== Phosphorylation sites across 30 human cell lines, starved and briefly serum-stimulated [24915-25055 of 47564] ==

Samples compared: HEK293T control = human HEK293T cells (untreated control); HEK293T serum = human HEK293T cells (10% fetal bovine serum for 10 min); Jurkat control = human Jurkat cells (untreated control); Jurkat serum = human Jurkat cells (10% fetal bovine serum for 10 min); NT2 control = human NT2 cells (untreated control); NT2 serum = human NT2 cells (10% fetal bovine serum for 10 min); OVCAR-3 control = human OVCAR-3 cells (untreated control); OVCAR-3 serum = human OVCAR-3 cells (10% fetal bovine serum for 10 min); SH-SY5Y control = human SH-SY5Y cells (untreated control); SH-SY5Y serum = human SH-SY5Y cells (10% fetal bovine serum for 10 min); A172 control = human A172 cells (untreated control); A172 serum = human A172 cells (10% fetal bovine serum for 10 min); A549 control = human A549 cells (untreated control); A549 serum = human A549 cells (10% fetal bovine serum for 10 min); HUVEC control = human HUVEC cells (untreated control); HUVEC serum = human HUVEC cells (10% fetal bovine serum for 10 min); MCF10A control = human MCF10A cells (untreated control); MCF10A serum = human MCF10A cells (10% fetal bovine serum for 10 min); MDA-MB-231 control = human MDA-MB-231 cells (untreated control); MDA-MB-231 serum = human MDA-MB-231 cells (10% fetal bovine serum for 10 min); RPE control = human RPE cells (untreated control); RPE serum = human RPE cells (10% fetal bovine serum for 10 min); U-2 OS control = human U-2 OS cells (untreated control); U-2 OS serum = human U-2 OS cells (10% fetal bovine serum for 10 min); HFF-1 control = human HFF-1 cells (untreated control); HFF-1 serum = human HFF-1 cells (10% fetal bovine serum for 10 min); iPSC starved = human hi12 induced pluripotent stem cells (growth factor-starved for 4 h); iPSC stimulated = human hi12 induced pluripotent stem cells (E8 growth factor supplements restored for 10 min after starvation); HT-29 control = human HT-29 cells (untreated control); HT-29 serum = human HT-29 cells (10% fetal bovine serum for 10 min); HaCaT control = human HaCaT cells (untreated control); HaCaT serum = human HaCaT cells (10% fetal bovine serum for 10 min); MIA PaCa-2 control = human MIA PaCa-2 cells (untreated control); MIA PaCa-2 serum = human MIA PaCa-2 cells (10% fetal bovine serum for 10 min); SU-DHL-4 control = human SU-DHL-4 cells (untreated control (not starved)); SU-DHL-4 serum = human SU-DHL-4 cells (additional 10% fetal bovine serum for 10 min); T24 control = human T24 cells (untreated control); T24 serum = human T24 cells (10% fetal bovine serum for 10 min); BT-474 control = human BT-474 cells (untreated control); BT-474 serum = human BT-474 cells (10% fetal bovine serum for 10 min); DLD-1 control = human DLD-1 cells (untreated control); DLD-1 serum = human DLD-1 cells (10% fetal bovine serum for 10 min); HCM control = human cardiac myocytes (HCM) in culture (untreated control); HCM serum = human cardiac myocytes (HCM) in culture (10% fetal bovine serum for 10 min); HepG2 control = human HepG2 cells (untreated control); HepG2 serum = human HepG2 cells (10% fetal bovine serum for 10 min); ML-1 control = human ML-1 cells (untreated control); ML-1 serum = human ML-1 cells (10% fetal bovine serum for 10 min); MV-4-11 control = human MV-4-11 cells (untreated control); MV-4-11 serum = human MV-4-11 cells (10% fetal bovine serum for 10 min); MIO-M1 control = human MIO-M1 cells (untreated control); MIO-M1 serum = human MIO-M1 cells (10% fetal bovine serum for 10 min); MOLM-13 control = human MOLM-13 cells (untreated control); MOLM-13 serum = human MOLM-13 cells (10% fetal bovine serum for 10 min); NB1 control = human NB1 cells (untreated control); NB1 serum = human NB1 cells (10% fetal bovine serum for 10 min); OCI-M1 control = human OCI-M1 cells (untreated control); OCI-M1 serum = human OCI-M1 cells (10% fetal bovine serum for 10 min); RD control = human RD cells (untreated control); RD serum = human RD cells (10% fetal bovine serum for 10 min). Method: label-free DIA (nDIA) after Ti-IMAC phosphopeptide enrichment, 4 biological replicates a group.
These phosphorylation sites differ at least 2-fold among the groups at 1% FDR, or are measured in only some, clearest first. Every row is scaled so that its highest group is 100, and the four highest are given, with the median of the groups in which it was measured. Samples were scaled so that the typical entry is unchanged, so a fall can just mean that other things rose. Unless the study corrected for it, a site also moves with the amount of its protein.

TIAM1 T1456 (Rho guanine nucleotide exchange factor TIAM1) [Q13009]: HCM control (100), HCM serum (99), NT2 control (74), NT2 serum (44), median of 22 (8); RASGRF2 S726 (Ras-specific guanine nucleotide-releasing factor 2) [O14827]: HFF-1 serum (100), RPE serum (54), DLD-1 serum (10), HepG2 serum (9), median of 14 (6); HNRNPF S63 (Heterogeneous nuclear ribonucleoprotein F) [P52597]: MOLM-13 serum (100), MOLM-13 control (88), OCI-M1 control (69), OCI-M1 serum (69), median of 28 (5); HDAC5 S278 and/or S279 (Histone deacetylase 5) [Q9UQL6]: RD control (100), RD serum (98), MV-4-11 control (88), HCM serum (88), median of 54 (38); USP53 S22 (Ubiquitin carboxyl-terminal hydrolase 53) [Q70EK8]: HFF-1 control (100), HFF-1 serum (55), HUVEC control (25), MCF10A control (22), median of 10 (11); FLG S3425 (Filaggrin) [P20930]: OVCAR-3 control (100), OVCAR-3 serum (99), HaCaT control (16), HaCaT serum (11), median of 6 (11); LCP1 S323 (Plastin-2) [P13796]: SU-DHL-4 serum (100), SU-DHL-4 control (80), OCI-M1 control (66), OCI-M1 serum (63), median of 16 (32); CEP192 S76 (Centrosomal protein of 192 kDa) [Q8TEP8]: U-2 OS control (100), HUVEC serum (74), OVCAR-3 control (62), MIA PaCa-2 serum (55), median of 30 (29); NKD2 S31 (Protein naked cuticle homolog 2) [Q969F2]: MV-4-11 control (100), MV-4-11 serum (83), MOLM-13 serum (25), HEK293T serum (17), median of 14 (9); DNMT3A S255 (DNA (cytosine-5)-methyltransferase 3A) [Q9Y6K1]: NT2 serum (100), NT2 control (78), BT-474 serum (39), BT-474 control (<1); ATF7 S311 (Cyclic AMP-dependent transcription factor ATF-7) [P17544]: T24 control (100), MIO-M1 serum (78), HUVEC control (73), HT-29 serum (61), median of 36 (38); PPP1R7 S47 (Protein phosphatase 1 regulatory subunit 7) [Q15435]: MOLM-13 serum (100), HT-29 serum (90), BT-474 control (85), OCI-M1 serum (81), median of 60 (46); DCLRE1A S191 (DNA cross-link repair 1A protein) [Q6PJP8]: SH-SY5Y serum (100), HEK293T control (93), HEK293T serum (73), DLD-1 serum (69), median of 28 (24); TUBA1B S48 (Tubulin alpha-1B chain) [P68363]: U-2 OS control (100), U-2 OS serum (92), MDA-MB-231 serum (89), DLD-1 serum (86), median of 60 (46); MTCL1 S1838 (Microtubule cross-linking factor 1) [Q9Y4B5]: A549 control (100), A172 control (80), A172 serum (41), NB1 serum (36), median of 16 (12).
DOCK10 S292 (Dedicator of cytokinesis protein 10) [Q96BY6]: RD serum (100), RD control (88), MOLM-13 control (30), Jurkat serum (29), median of 10 (22); COMTD1 T2 (Catechol O-methyltransferase domain-containing protein 1) [Q86VU5]: MCF10A control (100), HFF-1 control (85), A549 control (80), MCF10A serum (75), median of 20 (48); LBHD1 T264 (LBH domain-containing protein 1) [Q9BQE6]: Jurkat serum (100), Jurkat control (81), OCI-M1 control (11), HCM serum (10), median of 14 (5); GNAS T542 (Guanine nucleotide-binding protein G(s) subunit alpha isoforms XLas) [Q5JWF2]: BT-474 serum (100), BT-474 control (95), iPSC stimulated (1), iPSC starved (1); FAM120A S1023 (Constitutive coactivator of PPAR-gamma-like protein 1) [Q9NZB2]: HFF-1 control (100), HCM control (94), HUVEC control (90), HUVEC serum (76), median of 56 (30); UBR1 S827 (E3 ubiquitin-protein ligase UBR1) [Q8IWV7]: HFF-1 serum (100), MOLM-13 control (73), MV-4-11 serum (71), HFF-1 control (56), median of 18 (12); BAZ2B S1680 (Bromodomain adjacent to zinc finger domain protein 2B) [Q9UIF8]: HT-29 serum (100), HT-29 control (80), HaCaT control (76), HaCaT serum (57), median of 12 (29); MTCL1 T1417 (Microtubule cross-linking factor 1) [Q9Y4B5]: T24 serum (100), A549 serum (79), MDA-MB-231 control (78), A549 control (69), median of 30 (16); REPS2 S463 (RalBP1-associated Eps domain-containing protein 2) [Q8NFH8]: HT-29 control (100), HT-29 serum (92), RD control (28), RD serum (24), median of 10 (15); KIF26B S1681 (Kinesin-like protein KIF26B) [Q2KJY2]: NB1 control (100), NB1 serum (73), SH-SY5Y serum (7), SH-SY5Y control (5), median of 8 (4); DAB2 S436 (Disabled homolog 2) [P98082]: HFF-1 control (100), HCM control (95), HUVEC control (67), HUVEC serum (62), median of 16 (8); FBXO42 T378 (F-box only protein 42) [Q6P3S6]: T24 control (100), ML-1 control (74), MIA PaCa-2 serum (72), MIA PaCa-2 control (71), median of 40 (31); MAP1S S472 (Microtubule-associated protein 1S) [Q66K74]: SU-DHL-4 control (100), NT2 control (97), HCM control (88), SU-DHL-4 serum (85), median of 60 (46); SRRM2 S2694 (Serine/arginine repetitive matrix protein 2) [Q9UQ35]: HepG2 serum (100), HepG2 control (91), MCF10A control (68), NT2 control (63), median of 60 (36); ANKRD50 S1261 (Ankyrin repeat domain-containing protein 50) [Q9ULJ7]: HUVEC serum (100), HUVEC control (84), MIO-M1 serum (76), MIA PaCa-2 control (56), median of 16 (32).
C2CD3 S728 (C2 domain-containing protein 3) [Q4AC94]: OCI-M1 control (100), OCI-M1 serum (86), Jurkat control (83), SU-DHL-4 control (81), median of 52 (36); POTEF T949 (POTE ankyrin domain family member F) [A5A3E0]: HFF-1 control (100), HFF-1 serum (91), MV-4-11 control (37), MV-4-11 serum (37), median of 26 (17); SPEN S2124 (Msx2-interacting protein) [Q96T58]: OVCAR-3 serum (100), A549 control (54), A549 serum (48), MV-4-11 serum (28), median of 18 (7); RBBP8NL S283 (RBBP8 N-terminal-like protein) [Q8NC74]: HT-29 control (100), BT-474 serum (85), BT-474 control (76), HT-29 serum (73), median of 10 (25); RBM8A S56 (RNA-binding protein 8A) [Q9Y5S9]: U-2 OS serum (100), Jurkat serum (96), iPSC stimulated (56), OCI-M1 serum (52), median of 42 (20); YAP1 S163 (Transcriptional coactivator YAP1) [P46937]: MCF10A serum (100), MDA-MB-231 control (63), MDA-MB-231 serum (<1), MCF10A control (<1); BRD10 S594 (Uncharacterized bromodomain-containing protein 10) [Q5HYC2]: OCI-M1 control (100), OCI-M1 serum (100), MCF10A serum (90), MCF10A control (82), median of 34 (47); ANKLE2 S662 (Ankyrin repeat and LEM domain-containing protein 2) [Q86XL3]: NT2 control (100), A172 serum (99), A172 control (93), RPE serum (91), median of 60 (46); EPB41L2 Y623 (Band 4.1-like protein 2) [O43491]: T24 control (100), T24 serum (72), HCM control (46), HEK293T control (35), median of 32 (9); SVIL S341 (Supervillin) [O95425]: HCM control (100), HCM serum (68), HFF-1 control (5), RPE control (1), median of 6 (1); RPL13 T93 (Large ribosomal subunit protein eL13) [P26373]: MOLM-13 control (100), MOLM-13 serum (95), Jurkat control (41), Jurkat serum (31), median of 12 (10); ANKS1A S647 (Ankyrin repeat and SAM domain-containing protein 1A) [Q92625]: HT-29 serum (100), HT-29 control (96), RD control (80), HepG2 control (74), median of 60 (37); DPYSL5 T509 (Dihydropyrimidinase-related protein 5) [Q9BPU6]: SH-SY5Y control (100), SH-SY5Y serum (97), NB1 control (40), NB1 serum (39), median of 14 (13); SORBS1 S481 (Sorbin and SH3 domain-containing protein 1) [Q9BX66]: iPSC starved (100), SH-SY5Y serum (90), SH-SY5Y control (74), iPSC stimulated (74), median of 20 (9); EIF4H S24 (Eukaryotic translation initiation factor 4H) [Q15056]: OVCAR-3 serum (100), MV-4-11 control (90), OVCAR-3 control (87), OCI-M1 control (63), median of 28 (11).
EYA2 S257 (Protein phosphatase EYA2) [O00167]: SU-DHL-4 control (100), SU-DHL-4 serum (68), OVCAR-3 control (30), OVCAR-3 serum (18), median of 10 (2); OTUD4 S416 (OTU domain-containing protein 4) [Q01804]: HFF-1 serum (100), OVCAR-3 control (70), OVCAR-3 serum (68), HFF-1 control (67), median of 30 (23); SYNE2 S5785 (Nesprin-2) [Q8WXH0]: MCF10A control (100), MCF10A serum (69), T24 control (3), T24 serum (2), median of 6 (2); PRR36 S208 (Proline-rich protein 36) [Q9H6K5]: OVCAR-3 serum (100), A172 serum (86), NB1 serum (66), OVCAR-3 control (30), median of 22 (7); EXOC1 S470 (Exocyst complex component 1) [Q9NV70]: HFF-1 control (100), HUVEC control (91), HCM control (85), RPE control (85), median of 60 (30); RETREG3 S26 (Reticulophagy regulator 3) [Q86VR2]: MIA PaCa-2 control (100), MIA PaCa-2 serum (91), T24 serum (89), HaCaT serum (70), median of 38 (14); MARF1 S66 (Meiosis regulator and mRNA stability factor 1) [Q9Y4F3]: SU-DHL-4 control (100), NB1 serum (87), HepG2 control (87), SU-DHL-4 serum (80), median of 26 (36); HNRNPUL1 S194 (Heterogeneous nuclear ribonucleoprotein U-like protein 1) [Q9BUJ2]: U-2 OS serum (100), MV-4-11 serum (65), U-2 OS control (30), MV-4-11 control (28), median of 34 (7); SDAD1 S459 (Protein SDA1 homolog) [Q9NVU7]: SU-DHL-4 control (100), SU-DHL-4 serum (48), MOLM-13 control (19), MIA PaCa-2 control (13), median of 22 (7); PHLDB1 Y292 (Pleckstrin homology-like domain family B member 1) [Q86UU1]: A172 control (100), HFF-1 control (69), T24 control (53), RPE serum (52), median of 28 (9); TOR1AIP1 Y200 (Torsin-1A-interacting protein 1) [Q5JTV8]: Jurkat control (100), Jurkat serum (94), NT2 control (81), NT2 serum (47), median of 8 (18); AGO1 S822 (Protein argonaute-1) [Q9UL18]: MV-4-11 serum (100), MV-4-11 control (78), NT2 control (58), MOLM-13 serum (58), median of 34 (24); CUX1 S652 (Homeobox protein cut-like 1) [P39880]: SU-DHL-4 serum (100), SU-DHL-4 control (40), HaCaT control (4), HEK293T serum (2), median of 6 (2); RBM26 S89 (RNA-binding protein 26) [Q5T8P6]: Jurkat control (100), OCI-M1 serum (85), Jurkat serum (68), BT-474 serum (22), median of 18 (6); ADD2 S530 (Beta-adducin) [P35612]: iPSC starved (100), NB1 control (81), NB1 serum (64), MV-4-11 serum (64), median of 24 (25).
MAP1A S1329 (Microtubule-associated protein 1A) [P78559]: HFF-1 control (100), HFF-1 serum (80), RPE serum (53), RPE control (<1); COL6A3 S162 (Collagen alpha-3(VI) chain) [P12111]: HCM control (100), HCM serum (92), HFF-1 control (78), HFF-1 serum (77), median of 6 (77); CAAP1 S312 (Caspase activity and apoptosis inhibitor 1) [Q9H8G2]: MIA PaCa-2 serum (100), MIA PaCa-2 control (79), Jurkat control (79), Jurkat serum (74), median of 60 (41); RPRD1B S3 (Regulation of nuclear pre-mRNA domain-containing protein 1B) [Q9NQG5]: HT-29 serum (100), HT-29 control (85), HEK293T control (28), HEK293T serum (<1); RPRD2 T482 (Regulation of nuclear pre-mRNA domain-containing protein 2) [Q5VT52]: HEK293T control (100), HepG2 control (71), BT-474 serum (69), BT-474 control (65), median of 50 (23); MPDZ S1283 (Multiple PDZ domain protein) [O75970]: T24 serum (100), OVCAR-3 serum (27), T24 control (25), NT2 control (20), median of 10 (12); CNTLN S22 (Centlein) [Q9NXG0]: NT2 serum (100), NT2 control (83), HEK293T control (53), OVCAR-3 control (51), median of 26 (24); TRMT2A S602 (tRNA (uracil-5-)-methyltransferase homolog A) [Q8IZ69]: MOLM-13 serum (100), OCI-M1 serum (94), OCI-M1 control (84), HT-29 serum (83), median of 60 (43); PABIR1 S37 (PPP2R1A-PPP2R2A-interacting phosphatase regulator 1) [Q96E09]: HFF-1 control (100), HFF-1 serum (82), HEK293T serum (65), HEK293T control (64), median of 60 (36); RUFY1 T74 (RUN and FYVE domain-containing protein 1) [Q96T51]: MIO-M1 serum (100), HEK293T control (42), SH-SY5Y control (42), HCM control (40), median of 28 (8); FKBP8 S296 (Peptidyl-prolyl cis-trans isomerase FKBP8) [Q14318]: MOLM-13 control (100), MOLM-13 serum (71), MIO-M1 serum (42), HepG2 control (25), median of 26 (6); KMT2D S3620 (Histone-lysine N-methyltransferase 2D) [O14686]: NB1 serum (100), NB1 control (96), HepG2 serum (84), HEK293T control (83), median of 32 (45); EIF4G2 S17 (Eukaryotic translation initiation factor 4 gamma 2) [P78344]: HaCaT control (100), HaCaT serum (52), OVCAR-3 control (13), HT-29 serum (12), median of 18 (5); FLYWCH2 S21 (FLYWCH family member 2) [Q96CP2]: ML-1 serum (100), ML-1 control (97), BT-474 control (81), BT-474 serum (79), median of 60 (31); ERF S161 (ETS domain-containing transcription factor ERF) [P50548]: OCI-M1 control (100), U-2 OS control (99), Jurkat serum (90), MOLM-13 control (69), median of 10 (39).
PRKCSH S168 (Glucosidase 2 subunit beta) [P14314]: HepG2 serum (100), HepG2 control (66), RD control (61), RD serum (54), median of 24 (8); PPP2CA T304 (Serine/threonine-protein phosphatase 2A catalytic subunit alpha isoform) [P67775]: A172 serum (100), A172 control (87), HaCaT serum (84), MIO-M1 control (83), median of 60 (43); MTA1 S522 (Metastasis-associated protein MTA1) [Q13330]: SH-SY5Y control (100), MIA PaCa-2 serum (95), iPSC starved (88), NT2 control (88), median of 60 (53); CCDC61 S473 (Centrosomal protein CCDC61) [Q9Y6R9]: MV-4-11 control (100), MV-4-11 serum (93), MOLM-13 control (42), MOLM-13 serum (33), median of 12 (16); ANK1 S429 (Ankyrin-1) [P16157]: OCI-M1 control (100), OCI-M1 serum (99), MIA PaCa-2 control (99), MIA PaCa-2 serum (97), median of 10 (14); PNN S422 (Pinin) [Q9H307]: Jurkat control (100), Jurkat serum (96), OCI-M1 serum (53), OCI-M1 control (43), median of 20 (16); RAB11FIP5 S494 (Rab11 family-interacting protein 5) [Q9BXF6]: MDA-MB-231 control (100), MIO-M1 control (100), HCM serum (96), MDA-MB-231 serum (93), median of 48 (16); ANKLE1 S305 (Ankyrin repeat and LEM domain-containing protein 1) [Q8NAG6]: SU-DHL-4 control (100), SU-DHL-4 serum (95), MOLM-13 serum (72), MOLM-13 control (69), median of 8 (51); G3BP2 T227 (Ras GTPase-activating protein-binding protein 2) [Q9UN86]: HFF-1 control (100), RPE control (90), RPE serum (79), HCM control (75), median of 60 (29); MAPKBP1 S1283 (Mitogen-activated protein kinase-binding protein 1) [O60336]: A172 control (100), RPE control (97), HFF-1 control (97), MDA-MB-231 control (90), median of 38 (41); BAZ1A S1413 (Bromodomain adjacent to zinc finger domain protein 1A) [Q9NRL2]: MV-4-11 serum (100), MV-4-11 control (95), HepG2 serum (87), HEK293T control (85), median of 60 (53); SMARCAD1 S211 (SWI/SNF-related matrix-associated actin-dependent regulator of chromatin subfamily A containing DEAD/H box 1) [Q9H4L7]: Jurkat serum (100), Jurkat control (58), iPSC stimulated (46), SH-SY5Y serum (36), median of 28 (11); MEPCE S217 (7SK snRNA methylphosphate capping enzyme) [Q7L2J0]: SH-SY5Y control (100), SU-DHL-4 control (98), SH-SY5Y serum (95), SU-DHL-4 serum (82), median of 60 (45); KANSL1 S249 (KAT8 regulatory NSL complex subunit 1) [Q7Z3B3]: Jurkat control (100), Jurkat serum (95), NT2 control (70), SU-DHL-4 control (68), median of 60 (32); RACGAP1 T260 (Rac GTPase-activating protein 1) [Q9H0H5]: MIO-M1 control (100), MIO-M1 serum (96), T24 serum (64), T24 control (64), median of 16 (36).
ZFYVE26 S1742 (Zinc finger FYVE domain-containing protein 26) [Q68DK2]: MIO-M1 serum (100), MOLM-13 serum (74), ML-1 serum (67), HCM control (66), median of 46 (17); EPB41L4B S254 (Band 4.1-like protein 4B) [Q9H329]: HepG2 serum (100), DLD-1 control (73), HepG2 control (72), Jurkat control (65), median of 18 (17); FASN S286 (Fatty acid synthase) [P49327]: HepG2 control (100), HepG2 serum (88), MCF10A serum (76), MCF10A control (39), median of 12 (18); TLE3 S267 (Transducin-like enhancer protein 3) [Q04726]: Jurkat serum (100), Jurkat control (99), OCI-M1 serum (33), BT-474 serum (25), median of 26 (10); SMAD1 S321 (Mothers against decapentaplegic homolog 1) [Q15797]: SU-DHL-4 control (100), SU-DHL-4 serum (92), ML-1 control (19), ML-1 serum (18), median of 8 (16); ZDHHC5 S380 (Palmitoyltransferase ZDHHC5) [Q9C0B5]: HFF-1 control (100), HFF-1 serum (91), HCM serum (78), HaCaT serum (71), median of 60 (36); NOTCH3 S2100 (Neurogenic locus notch homolog protein 3) [Q9UM47]: HCM serum (100), HCM control (84), iPSC stimulated (39), ML-1 serum (39), median of 18 (9); GIPC1 S68 (PDZ domain-containing protein GIPC1) [O14908]: OCI-M1 serum (100), OCI-M1 control (97), ML-1 serum (52), ML-1 control (51), median of 26 (12); PKP4 T265 (Plakophilin-4) [Q99569]: ML-1 control (100), HFF-1 control (99), HCM serum (88), HCM control (66), median of 42 (17); AHNAK S5653 (Neuroblast differentiation-associated protein AHNAK) [Q09666]: HFF-1 serum (100), HFF-1 control (95), MIO-M1 serum (39), HepG2 control (33), median of 16 (21); TPR T653 (Nucleoprotein TPR) [P12270]: HFF-1 serum (100), MIO-M1 serum (73), DLD-1 serum (57), ML-1 serum (54), median of 52 (34); FOXK2 T389 (Forkhead box protein K2) [Q01167]: Jurkat control (100), Jurkat serum (85), HepG2 serum (64), MV-4-11 serum (46), median of 36 (17); TSR3 S282 (18S rRNA aminocarboxypropyltransferase) [Q9UJK0]: SU-DHL-4 serum (100), SU-DHL-4 control (90), T24 control (71), T24 serum (70), median of 16 (27); BAP1 S582 (Ubiquitin carboxyl-terminal hydrolase BAP1) [Q92560]: DLD-1 control (100), MV-4-11 serum (88), MIA PaCa-2 serum (86), MV-4-11 control (81), median of 42 (42); TOPBP1 S1002 (DNA topoisomerase 2-binding protein 1) [Q92547]: RD serum (100), RD control (92), NT2 control (77), BT-474 serum (69), median of 14 (62).
ARID1A S58 (AT-rich interactive domain-containing protein 1A) [O14497]: MV-4-11 control (100), SU-DHL-4 serum (98), MV-4-11 serum (86), SU-DHL-4 control (71), median of 20 (20); CEP135 S253 (Centrosomal protein of 135 kDa) [Q66GS9]: U-2 OS serum (100), SU-DHL-4 control (83), SU-DHL-4 serum (65), Jurkat serum (54), median of 30 (20); PEX5L S261 (PEX5-related protein) [Q8IYB4]: Jurkat control (100), Jurkat serum (55), iPSC starved (5), MCF10A control (3), median of 10 (1); LRCH4 S25 (Leucine-rich repeat and calponin homology domain-containing protein 4) [O75427]: MV-4-11 serum (100), MV-4-11 control (92), HFF-1 control (77), MDA-MB-231 control (70), median of 60 (35); PEA15 S90 (Astrocytic phosphoprotein PEA-15) [Q15121]: HFF-1 control (100), HFF-1 serum (67), A172 control (47), A172 serum (40), median of 16 (11); ERCC6L2 S961 (DNA excision repair protein ERCC-6-like 2) [Q5T890]: NT2 control (100), A172 control (82), NT2 serum (77), SH-SY5Y serum (62), median of 28 (42); SAMD11 T422 (Sterile alpha motif domain-containing protein 11) [Q96NU1]: NB1 control (100), NB1 serum (67), SH-SY5Y control (32), SH-SY5Y serum (32), median of 12 (4); CNOT2 T246 (CCR4-NOT transcription complex subunit 2) [Q9NZN8]: RPE control (100), HFF-1 control (75), A549 serum (67), NB1 serum (62), median of 30 (37); SH3GL3 S265 (Endophilin-A3) [Q99963]: HEK293T serum (100), HEK293T control (65), iPSC stimulated (36), NT2 control (30), median of 12 (11); PRPF6 T384 (Pre-mRNA-processing factor 6) [O94906]: U-2 OS serum (100), U-2 OS control (55), HUVEC control (<1), HUVEC serum (<1); BICD1 S310 (Protein bicaudal D homolog 1) [Q96G01]: HCM control (100), HCM serum (68), MIO-M1 control (64), NT2 control (41), median of 20 (15); KCNMA1 S978 (Calcium-activated potassium channel subunit alpha-1) [Q12791]: RPE serum (100), RPE control (72), HFF-1 control (30), A172 control (25), median of 8 (24); SIPA1 S842 (Signal-induced proliferation-associated protein 1) [Q96FS4]: U-2 OS serum (100), U-2 OS control (35), HEK293T control (6), HEK293T serum (<1); ZC3H4 S159 (Zinc finger CCCH domain-containing protein 4) [Q9UPT8]: SU-DHL-4 control (100), SU-DHL-4 serum (93), SH-SY5Y control (93), MV-4-11 serum (89), median of 60 (39); BRD10 S1046 (Uncharacterized bromodomain-containing protein 10) [Q5HYC2]: OCI-M1 control (100), OCI-M1 serum (99), NB1 control (79), iPSC starved (32), median of 16 (15).
MYBL1 S626 (Myb-related protein A) [P10243]: MDA-MB-231 serum (100), MIO-M1 serum (54), SU-DHL-4 serum (50), MDA-MB-231 control (38), median of 16 (6); EIF2S1 S52 (Eukaryotic translation initiation factor 2 subunit 1) [P05198]: U-2 OS serum (100), U-2 OS control (78), iPSC starved (78), iPSC stimulated (68), median of 36 (18); ZNF655 S12 (Zinc finger protein 655) [Q8N720]: HEK293T control (100), A172 serum (94), HEK293T serum (93), A172 control (92), median of 58 (47); BRIP1 S1162 (Fanconi anemia group J protein) [Q9BX63]: MV-4-11 control (100), T24 control (92), T24 serum (76), BT-474 control (49), median of 14 (23); AGFG1 S181 (Arf-GAP domain and FG repeat-containing protein 1) [P52594]: HUVEC control (100), HCM control (95), HUVEC serum (91), HFF-1 serum (77), median of 60 (34); WASH3P S215 (Putative WAS protein family homolog 3) [C4AMC7]: ML-1 serum (100), HCM serum (90), HFF-1 serum (87), T24 control (82), median of 38 (23); PI4K2A Y465 (Phosphatidylinositol 4-kinase type 2-alpha) [Q9BTU6]: MIO-M1 serum (100), A172 control (76), HepG2 serum (72), NB1 serum (72), median of 22 (38); CASKIN2 S705 (Caskin-2) [Q8WXE0]: NB1 control (100), BT-474 control (76), NB1 serum (60), BT-474 serum (50), median of 20 (13); GREB1 S1160 (Protein GREB1) [Q4ZG55]: BT-474 control (100), HepG2 serum (99), BT-474 serum (98), HepG2 control (90), median of 14 (13); ZNF148 S51 (Zinc finger protein 148) [Q9UQR1]: U-2 OS serum (100), A172 serum (94), U-2 OS control (80), RPE serum (32), median of 22 (8); PPFIA3 S683 (Liprin-alpha-3) [O75145]: NB1 control (100), SH-SY5Y control (96), SH-SY5Y serum (73), Jurkat control (72), median of 14 (14); ERRFI1 S337 (ERBB receptor feedback inhibitor 1) [Q9UJM3]: MIA PaCa-2 serum (100), MIA PaCa-2 control (63), ML-1 control (38), RD serum (31), median of 20 (11); SYMPK S938 (Symplekin) [Q92797]: MOLM-13 serum (100), MOLM-13 control (74), HepG2 serum (35), MV-4-11 serum (30), median of 30 (14); MSI1 S15 (RNA-binding protein Musashi homolog 1) [O43347]: NB1 control (100), NB1 serum (96), NT2 serum (73), SH-SY5Y serum (59), median of 18 (38); RIC8A S502 (Chaperone Ric-8A) [Q9NPQ8]: T24 control (100), A172 control (99), A172 serum (92), HFF-1 control (76), median of 60 (40).
MAP7D1 S479 (MAP7 domain-containing protein 1) [Q3KQU3]: MIO-M1 control (100), MIO-M1 serum (70), ML-1 serum (66), RPE control (56), median of 20 (24); NUF2 S171 (Kinetochore protein Nuf2) [Q9BZD4]: SU-DHL-4 serum (100), OCI-M1 control (99), OCI-M1 serum (99), SU-DHL-4 control (59), median of 20 (20); IWS1 S313 (Protein IWS1 homolog) [Q96ST2]: SU-DHL-4 serum (100), SU-DHL-4 control (89), MIA PaCa-2 control (80), HaCaT control (73), median of 18 (30); ANKS1A S870 (Ankyrin repeat and SAM domain-containing protein 1A) [Q92625]: HT-29 control (100), HT-29 serum (45), BT-474 control (26), HCM control (18), median of 12 (7); ARHGAP20 S20 (Rho GTPase-activating protein 20) [Q9P2F6]: HFF-1 control (100), HFF-1 serum (93), HCM serum (47), HCM control (20), median of 6 (20); FAM120A S383 (Constitutive coactivator of PPAR-gamma-like protein 1) [Q9NZB2]: HUVEC control (100), A172 control (90), NB1 control (90), HFF-1 control (88), median of 60 (48).